Oxidized phospholipids in human MDA-MB-231 breast cancer cells over a time course of RSL3 treatment

Human MDA-MB-231 triple-negative breast cancer cells were exposed to the ferroptosis inducer RSL3 at 1 or 10 µM, or to the DMSO vehicle, for 2 to 24 hours. RSL3 inhibits glutathione peroxidase 4, the enzyme that reduces phospholipid hydroperoxides in membranes, so oxidized phospholipids build up before cells die by ferroptosis. Targeted LC-MS/MS measured oxidized phosphatidylethanolamines and phosphatidylcholines carrying arachidonic (20:4) or adrenic (22:4) acid. The labels O, O2 and O3 give the number of oxygens added.

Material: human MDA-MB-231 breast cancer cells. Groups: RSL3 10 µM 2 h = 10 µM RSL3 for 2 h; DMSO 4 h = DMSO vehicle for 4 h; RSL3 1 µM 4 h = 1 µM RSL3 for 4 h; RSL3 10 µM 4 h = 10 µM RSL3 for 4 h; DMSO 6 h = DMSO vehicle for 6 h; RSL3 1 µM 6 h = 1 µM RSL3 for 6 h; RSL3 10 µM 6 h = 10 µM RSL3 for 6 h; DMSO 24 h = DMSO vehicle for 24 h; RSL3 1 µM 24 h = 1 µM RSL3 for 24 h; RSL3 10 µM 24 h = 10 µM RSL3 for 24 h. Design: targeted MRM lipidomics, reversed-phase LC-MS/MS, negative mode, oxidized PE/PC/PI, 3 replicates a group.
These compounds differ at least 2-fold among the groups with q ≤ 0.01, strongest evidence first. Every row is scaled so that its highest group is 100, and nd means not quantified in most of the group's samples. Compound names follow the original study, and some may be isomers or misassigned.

compound	RSL3 10 µM 2 h	DMSO 4 h	RSL3 1 µM 4 h	RSL3 10 µM 4 h	DMSO 6 h	RSL3 1 µM 6 h	RSL3 10 µM 6 h	DMSO 24 h	RSL3 1 µM 24 h	RSL3 10 µM 24 h
PE 16:0/20:4;O3	100	9	88	65	7	50	33	7	9	5
PE 18:0/22:4;O2 (tentative)	83	6	100	70	15	71	47	9	39	15
PE 18:0/20:4;O3	100	12	66	55	10	46	33	9	16	8
PE 18:0/22:4;O3 (tentative)	97	13	100	69	9	58	40	13	26	8
PE 16:0/22:4;O3 (tentative)	100	10	83	68	8	50	42	11	32	13
PE 18:1/20:4;O3	100	18	68	62	20	40	33	19	20	14
PE 16:0/20:4;O	73	27	100	63	27	55	45	18	36	21
PE 18:0/20:4;O2	100	34	95	76	41	68	58	33	43	26
PE 16:0/22:4;O	87	68	100	91	56	82	46	27	40	20
PE 18:1/20:4;O	100	60	96	86	62	72	63	40	56	30
PE 18:0/20:4;O	100	44	97	72	48	68	57	37	47	30
PE 18:0/22:4;O	99	63	100	64	60	78	51	67	52	26
PC 18:1/20:4;O2	100	90	70	85	82	79	75	22	36	40
PE 16:0/22:4;O2 (tentative)	82	40	100	71	44	87	66	30	45	44
PC 18:1/20:4;O	98	59	100	91	58	83	62	35	68	41
PC 16:0/20:4;O	100	57	92	67	58	74	54	39	47	29
PE 18:1/20:4;O2	100	58	80	82	49	66	53	48	48	34
PC 18:0/22:4;O	78	95	100	77	94	75	62	39	59	57
PC 16:0/20:4;O2	65	95	75	57	100	96	47	37	52	49
PC 18:0/20:4;O	100	48	90	75	53	69	63	44	47	44
PC 18:0/20:4;O3	47	73	74	67	71	58	76	37	63	100
PE 16:0/20:4;O2	97	65	100	86	64	82	48	54	67	77
PC 16:0/22:4;O	71	89	82	79	70	72	100	43	59	100

The PE species with three added oxygens show the sharpest response. Species such as PE 16:0/20:4;O3 sit at 65–100% with RSL3 at 2–4 h but near 10% in the vehicle groups, and they fall back towards vehicle levels by 24 h. At 4 and 6 h the 1 µM dose often exceeds 10 µM, possibly because cells treated with the higher dose are already dying. Oxidized PC species differ less between RSL3 and vehicle than these PE species, and this series has no 2 h vehicle group.